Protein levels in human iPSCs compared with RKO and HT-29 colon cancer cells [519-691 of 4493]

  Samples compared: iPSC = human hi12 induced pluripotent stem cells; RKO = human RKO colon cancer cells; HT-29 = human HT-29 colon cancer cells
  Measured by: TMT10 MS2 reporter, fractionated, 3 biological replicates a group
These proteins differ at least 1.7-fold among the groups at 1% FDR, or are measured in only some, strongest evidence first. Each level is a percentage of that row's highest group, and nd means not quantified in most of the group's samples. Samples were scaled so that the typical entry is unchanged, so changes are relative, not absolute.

Ectonucleotide pyrophosphatase/phosphodiesterase family member 1 (ENPP1): iPSC = 100, RKO = 16, HT-29 = 9; Gelsolin (GSN): iPSC = 16, RKO = 28, HT-29 = 100; Metal cation symporter ZIP14 (SLC39A14): iPSC = 100, RKO = 95, HT-29 = 15; Islet cell autoantigen 1 (ICA1): iPSC = 70, RKO = 12, HT-29 = 100; Insulin-like growth factor-binding protein 5 (IGFBP5): iPSC = 5, RKO = 80, HT-29 = 100; Peptidyl-prolyl cis-trans isomerase NIMA-interacting 4 (PIN4): iPSC = 41, RKO = 12, HT-29 = 100; Unconventional myosin-VI (MYO6): iPSC = 24, RKO = 18, HT-29 = 100; Hexokinase HKDC1 (HKDC1): iPSC = 8, RKO = 5, HT-29 = 100.
Transgelin-2 (TAGLN2): iPSC = 20, RKO = 14, HT-29 = 100; DNA (cytosine-5)-methyltransferase 3A (DNMT3A): iPSC = 100, RKO = 19, HT-29 = 17; Tetratricopeptide repeat protein 13 (TTC13): iPSC = 45, RKO = 11, HT-29 = 100; Vang-like protein 2 (VANGL2): iPSC = 100, RKO = 7, HT-29 = 10; Zinc finger protein 217 (ZNF217): iPSC = 100, RKO = 15, HT-29 = 67; Receptor-type tyrosine-protein phosphatase kappa (PTPRK): iPSC = 35, RKO = 15, HT-29 = 100; Na(+)/H(+) exchange regulatory cofactor NHE-RF3 (PDZK1): iPSC = 10, RKO = 11, HT-29 = 100; Tumor necrosis factor receptor superfamily member 21 (TNFRSF21): iPSC = 23, RKO = 10, HT-29 = 100.
SH3 and multiple ankyrin repeat domains protein 2 (SHANK2): iPSC = 100, RKO = 13, HT-29 = 18; Caspase-7 (CASP7): iPSC = 13, RKO = 11, HT-29 = 100; PMS1 protein homolog 1 (PMS1): iPSC = 100, RKO = 16, HT-29 = 36; VPS35 endosomal protein-sorting factor-like (VPS35L): iPSC = 100, RKO = 4, HT-29 = 18; Ethanolamine kinase 1 (ETNK1): iPSC = 13, RKO = 100, HT-29 = 19; D-3-phosphoglycerate dehydrogenase (PHGDH): iPSC = 100, RKO = 19, HT-29 = 16; Ras GTPase-activating-like protein IQGAP2 (IQGAP2): iPSC = 100, RKO = 16, HT-29 = 74; NHS-like protein 3 (NHSL3): iPSC = 24, RKO = 17, HT-29 = 100.
Neurofibromin (NF1): iPSC = 51, RKO = 10, HT-29 = 100; RNA-binding protein Musashi homolog 1 (MSI1): iPSC = 27, RKO = 100, HT-29 = 14; tRNA wybutosine-synthesizing protein 3 homolog (TYW3): iPSC = 19, RKO = 100, HT-29 = 8; Ras-related protein Rab-31 (RAB31): iPSC = 100, RKO = 12, HT-29 = 10; Natural cytotoxicity triggering receptor 3 ligand 1 (NCR3LG1): iPSC = 12, RKO = 50, HT-29 = 100; Histone-lysine N-methyltransferase MECOM (MECOM): iPSC = 8, RKO = 24, HT-29 = 100; Collagen alpha-1(XVIII) chain (COL18A1): iPSC = 100, RKO = 12, HT-29 = 12; Endonuclease domain-containing 1 protein (ENDOD1): iPSC = 15, RKO = 18, HT-29 = 100.
Protein ARK2N (ARK2N): iPSC = 35, RKO = 100, HT-29 = 12; Glucosamine-6-phosphate deaminase 2 (GNPDA2): iPSC = 16, RKO = 100, HT-29 = 8; Heat shock 70 kDa protein 4L (HSPA4L): iPSC = 19, RKO = 100, HT-29 = 97; Tropomyosin 1 (TPM1): iPSC = 100, RKO = 20, HT-29 = 18; Frizzled-6 (FZD6): iPSC = 12, RKO = 100, HT-29 = 45; Pleckstrin homology domain-containing family A member 6 (PLEKHA6): iPSC = 19, RKO = 15, HT-29 = 100; Epithelial cell adhesion molecule (EPCAM): iPSC = 37, RKO = 15, HT-29 = 100; RNA-binding protein Nova-1 (NOVA1): iPSC = 100, RKO = 12, HT-29 = 13.
LIM domain only protein 7 (LMO7): iPSC = 19, RKO = 24, HT-29 = 100; Peptidyl-prolyl cis-trans isomerase FKBP9 (FKBP9): iPSC = 17, RKO = 31, HT-29 = 100; Persulfide dioxygenase ETHE1, mitochondrial (ETHE1): iPSC = 17, RKO = 39, HT-29 = 100; Cathepsin L2 (CTSV): iPSC = 100, RKO = 7, HT-29 = 32; Caspase recruitment domain-containing protein 11 (CARD11): iPSC = 100, RKO = 11, HT-29 = 34; Kinesin light chain 1 (KLC1): iPSC = 92, RKO = 7, HT-29 = 100; Zinc finger protein 185 (ZNF185): iPSC = 28, RKO = 16, HT-29 = 100; Protocadherin Fat 1 (FAT1): iPSC = 28, RKO = 19, HT-29 = 100.
Profilin (PFN2): iPSC = 55, RKO = 17, HT-29 = 100; Nuclear autoantigen Sp-100 (SP100): iPSC = 13, RKO = 100, HT-29 = 30; Insulin-like growth factor-binding protein 2 (IGFBP2): iPSC = 100, RKO = 12, HT-29 = 76; Epidermal growth factor receptor kinase substrate 8 (EPS8): iPSC = 11, RKO = 24, HT-29 = 100; EH domain-binding protein 1-like protein 1 (EHBP1L1): iPSC = 15, RKO = 83, HT-29 = 100; Lymphokine-activated killer T-cell-originated protein kinase (PBK): iPSC = 14, RKO = 100, HT-29 = 18; Myosin regulatory light polypeptide 9 (MYL9): iPSC = 100, RKO = 27, HT-29 = 11; Band 4.1-like protein 1 (EPB41L1): iPSC = 16, RKO = 24, HT-29 = 100.
ATPase family AAA domain-containing protein 2 (ATAD2): iPSC = 19, RKO = 79, HT-29 = 100; Low-density lipoprotein receptor-related protein 8 (LRP8): iPSC = 27, RKO = 16, HT-29 = 100; Carnitine O-palmitoyltransferase 1, liver isoform (CPT1A): iPSC = 17, RKO = 44, HT-29 = 100; Thymosin beta-10 (TMSB10): iPSC = 27, RKO = 14, HT-29 = 100; Decorin (DCN): iPSC = 9, RKO = 4, HT-29 = 100; Serine/threonine-protein kinase WNK3 (WNK3): iPSC = 100, RKO = 10, HT-29 = 9; Laminin subunit alpha-5 (LAMA5): iPSC = 100, RKO = 16, HT-29 = 29; Tyrosine-protein kinase Lyn (LYN): iPSC = 51, RKO = 100, HT-29 = 16.
Catenin beta-1 (CTNNB1): iPSC = 100, RKO = 17, HT-29 = 86; Sulfotransferase 1A4 (SULT1A4/SULT1A3/SULT1A1): iPSC = 34, RKO = 6, HT-29 = 100; Splicing regulator ARVCF (ARVCF): iPSC = 46, RKO = 18, HT-29 = 100; Probable phospholipid-transporting ATPase IIA (ATP9A): iPSC = 11, RKO = 16, HT-29 = 100; Phytanoyl-CoA hydroxylase-interacting protein-like (PHYHIPL/PHYHIP): iPSC = 100, RKO = 10, HT-29 = 12; Matrix metalloproteinase-14 (MMP14): iPSC = 100, RKO = 42, HT-29 = 15; Zinc finger protein 281 (ZNF281): iPSC = 100, RKO = 14, HT-29 = 30; Protein unc-13 homolog D (UNC13D): iPSC = 11, RKO = 11, HT-29 = 100.
Dual specificity protein kinase TTK (TTK): iPSC = 100, RKO = 18, HT-29 = 41; Zinc finger protein 148 (ZNF148): iPSC = 12, RKO = 100, HT-29 = 76; Glycogen phosphorylase, brain form (PYGB): iPSC = 19, RKO = 21, HT-29 = 100; Lactadherin (MFGE8): iPSC = 100, RKO = 11, HT-29 = 13; Zinc finger E-box-binding homeobox 1 (ZEB1): iPSC = 13, RKO = 100, HT-29 = 32; C2 domain-containing protein 2 (C2CD2): iPSC = 13, RKO = 100, HT-29 = 14; Integrin alpha-2 (ITGA2): iPSC = 18, RKO = 46, HT-29 = 100; Glucose-6-phosphate 1-dehydrogenase (G6PD): iPSC = 18, RKO = 22, HT-29 = 100.
Protein diaphanous homolog 2 (DIAPH2): iPSC = 18, RKO = 54, HT-29 = 100; LIM domain transcription factor LMO4 (LMO4): iPSC = 100, RKO = 10, HT-29 = 31; Cordon-bleu protein-like 1 (COBLL1): iPSC = 16, RKO = 9, HT-29 = 100; Stearoyl-CoA desaturase 5 (SCD5): iPSC = 11, RKO = 100, HT-29 = 12; Septin-6 (SEPTIN6): iPSC = 100, RKO = 83, HT-29 = 15; Polypeptide N-acetylgalactosaminyltransferase 6 (GALNT6): iPSC = 7, RKO = 100, HT-29 = 9; Ephrin type-B receptor 1 (EPHB1): iPSC = 12, RKO = 10, HT-29 = 100; Unconventional myosin-Va (MYO5A): iPSC = 35, RKO = 100, HT-29 = 16.
Glutaredoxin-1 (GLRX): iPSC = 7, RKO = 100, HT-29 = 6; FRAS1-related extracellular matrix protein 2 (FREM2): iPSC = 100, RKO = 10, HT-29 = 7; Vesicle-associated membrane protein 8 (VAMP8): iPSC = 36, RKO = 17, HT-29 = 100; Inactive hydroxysteroid dehydrogenase-like protein 1 (HSDL1): iPSC = 46, RKO = 100, HT-29 = 13; Beta-1-syntrophin (SNTB1): iPSC = 58, RKO = 15, HT-29 = 100; PDZ and LIM domain protein 5 (PDLIM5): iPSC = 47, RKO = 19, HT-29 = 100; Glioma pathogenesis-related protein 1 (GLIPR1): iPSC = 10, RKO = 100, HT-29 = 13; Mitogen-activated protein kinase 13 (MAPK13): iPSC = 16, RKO = 46, HT-29 = 100.
Inositol monophosphatase 2 (IMPA2): iPSC = 92, RKO = 18, HT-29 = 100; Bone marrow stromal antigen 2 (BST2): iPSC = 15, RKO = 100, HT-29 = 35; Mothers against decapentaplegic homolog 4 (SMAD4): iPSC = 100, RKO = 38, HT-29 = 16; Monocarboxylate transporter 2 (SLC16A7): iPSC = 33, RKO = 12, HT-29 = 100; Sterol O-acyltransferase 1 (SOAT1): iPSC = 11, RKO = 100, HT-29 = 9; UDP-glucuronosyltransferase 1A6 (UGT1A6/UGT1A8/UGT1A7/…): iPSC = 15, RKO = 14, HT-29 = 100; Adenylate kinase isoenzyme 5 (AK5): iPSC = 100, RKO = 10, HT-29 = 100; Cyclin-dependent kinase 17 (CDK17): iPSC = 23, RKO = 100, HT-29 = 17.
Tumor necrosis factor receptor superfamily member 3 (LTBR): iPSC = 11, RKO = 63, HT-29 = 100; Mediator of RNA polymerase II transcription subunit 25 (MED25): iPSC = 50, RKO = 11, HT-29 = 100; Galectin-1 (LGALS1): iPSC = 13, RKO = 100, HT-29 = 19; LIM domain and actin-binding protein 1 (LIMA1): iPSC = 25, RKO = 20, HT-29 = 100; Glutathione S-transferase theta-2B (GSTT2B/GSTT2): iPSC = 100, RKO = 51, HT-29 = 11; Dystrobrevin alpha (DTNA): iPSC = 100, RKO = 32, HT-29 = 12; Tyrosine-protein kinase SYK (SYK): iPSC = 17, RKO = 100, HT-29 = 94; Homer protein homolog 3 (HOMER3): iPSC = 41, RKO = 100, HT-29 = 11.
Calcyphosin (CAPS): iPSC = 13, RKO = 11, HT-29 = 100; Tripartite motif-containing protein 2 (TRIM2): iPSC = 100, RKO = 11, HT-29 = 58; Sortilin-related receptor (SORL1): iPSC = 100, RKO = 17, HT-29 = 78; 3-hydroxyisobutyryl-CoA hydrolase, mitochondrial (HIBCH): iPSC = 73, RKO = 19, HT-29 = 100; Junctional adhesion molecule C (JAM3): iPSC = 100, RKO = 12, HT-29 = 12; Multivesicular body subunit 12B (MVB12B): iPSC = 49, RKO = 100, HT-29 = 11; Neuron navigator 1 (NAV1): iPSC = 100, RKO = 29, HT-29 = 17; Coronin-2B (CORO2B): iPSC = 19, RKO = 100, HT-29 = 9.
Tubulin polymerization-promoting protein (TPPP): iPSC = 12, RKO = 14, HT-29 = 100; Glutathione S-transferase Mu 3 (GSTM3): iPSC = 30, RKO = 100, HT-29 = 16; Sepiapterin reductase (SPR): iPSC = 15, RKO = 100, HT-29 = 46; Osteoclast-stimulating factor 1 (OSTF1): iPSC = 18, RKO = 14, HT-29 = 100; Pleckstrin homology-like domain family B member 2 (PHLDB2): iPSC = 100, RKO = 9, HT-29 = 11; Growth/differentiation factor 15 (GDF15): iPSC = 8, RKO = 17, HT-29 = 100; Aftiphilin (AFTPH): iPSC = 17, RKO = 37, HT-29 = 100; Acyl-coenzyme A diphosphatase NUDT19 (NUDT19): iPSC = 11, RKO = 100, HT-29 = 26.
Tumor suppressor ARF (CDKN2A): iPSC = 18, RKO = 14, HT-29 = 100; Hydroxysteroid dehydrogenase-like protein 2 (HSDL2): iPSC = 18, RKO = 43, HT-29 = 100; Coronin-2A (CORO2A): iPSC = 100, RKO = 17, HT-29 = 77; Metallothionein-2 (MT2A): iPSC = nd, RKO = 100, HT-29 = 8; Glycine dehydrogenase (decarboxylating), mitochondrial (GLDC): iPSC = 100, RKO = 11, HT-29 = 14; Glutathione hydrolase 1 proenzyme (GGT1/GGT3P/GGT2P): iPSC = 100, RKO = 10, HT-29 = 31; ADP-ribose glycohydrolase MACROD1 (MACROD1): iPSC = 14, RKO = 34, HT-29 = 100; UDP-N-acetylhexosamine pyrophosphorylase-like protein 1 (UAP1L1): iPSC = 16, RKO = 100, HT-29 = 22.
Ras-related protein Ral-B (RALB): iPSC = 15, RKO = 32, HT-29 = 100; Phospholipase D1 (PLD1): iPSC = 16, RKO = 18, HT-29 = 100; AP-1 complex subunit mu-2 (AP1M2): iPSC = 92, RKO = 15, HT-29 = 100; Low-density lipoprotein receptor-related protein 5 (LRP5): iPSC = 25, RKO = 8, HT-29 = 100; Pterin-4-alpha-carbinolamine dehydratase (PCBD1): iPSC = 16, RKO = 93, HT-29 = 100; Mitochondrial intermembrane space import and assembly protein 40 (CHCHD4): iPSC = 19, RKO = 100, HT-29 = 10; DnaJ homolog subfamily B member 5 (DNAJB5): iPSC = 100, RKO = 9, HT-29 = 10; DENN domain-containing protein 5B (DENND5B): iPSC = 49, RKO = 13, HT-29 = 100.
Cap-specific mRNA (nucleoside-2'-O-)-methyltransferase 2 (CMTR2): iPSC = 16, RKO = 100, HT-29 = 69; Smoothelin (SMTN): iPSC = 15, RKO = 100, HT-29 = 22; C-type mannose receptor 2 (MRC2): iPSC = 100, RKO = 14, HT-29 = 10; Neurogranin (NRGN): iPSC = 11, RKO = 100, HT-29 = 79; Single-stranded DNA-binding protein 3 (SSBP3): iPSC = 100, RKO = 14, HT-29 = 8; Amphiphysin (AMPH): iPSC = 100, RKO = 11, HT-29 = 21; 2-oxoisovalerate dehydrogenase subunit beta, mitochondrial (BCKDHB): iPSC = 38, RKO = 12, HT-29 = 100; DnaJ homolog subfamily C member 12 (DNAJC12): iPSC = 20, RKO = 100, HT-29 = 10.
Collagen alpha-1(XVII) chain (COL17A1): iPSC = 16, RKO = 14, HT-29 = 100; Intersectin-1 (ITSN1): iPSC = 100, RKO = 21, HT-29 = 35; Kinesin light chain 3 (KLC3): iPSC = 22, RKO = 100, HT-29 = 5; Ribonucleoside-diphosphate reductase subunit M2 B (RRM2B): iPSC = 64, RKO = 100, HT-29 = 18; Thiosulfate sulfurtransferase (TST): iPSC = 21, RKO = 18, HT-29 = 100; Vacuolar ATPase assembly integral membrane protein VMA21 (VMA21): iPSC = 24, RKO = 100, HT-29 = 7; Dehydrogenase/reductase SDR family member 11 (DHRS11): iPSC = 25, RKO = 20, HT-29 = 100; Protein WWC2 (WWC2): iPSC = 100, RKO = 22, HT-29 = 17.
Interferon regulatory factor 6 (IRF6): iPSC = 54, RKO = 10, HT-29 = 100; Homeobox protein Hox-B7 (HOXB7): iPSC = 12, RKO = 100, HT-29 = 44; Cingulin (CGN): iPSC = 100, RKO = 20, HT-29 = 71; Protein Aster-A (GRAMD1A): iPSC = 100, RKO = 33, HT-29 = 15; Adenosine 5'-monophosphoramidase HINT2 (HINT2): iPSC = 55, RKO = 10, HT-29 = 100; Selenoprotein F (SELENOF): iPSC = 100, RKO = 19, HT-29 = 87; Cathepsin Z (CTSZ): iPSC = 18, RKO = 42, HT-29 = 100; Equilibrative nucleoside transporter 1 (SLC29A1): iPSC = 73, RKO = 100, HT-29 = 12.
Zinc finger protein 655 (ZNF655): iPSC = 70, RKO = 100, HT-29 = 15; TBC1 domain family member 30 (TBC1D30): iPSC = 21, RKO = 10, HT-29 = 100; Laminin subunit beta-3 (LAMB3): iPSC = 16, RKO = 100, HT-29 = 53; Atlastin-3 (ATL3): iPSC = 20, RKO = 100, HT-29 = 62; E3 ubiquitin-protein ligase ZNRF2 (ZNRF2): iPSC = 43, RKO = 15, HT-29 = 100.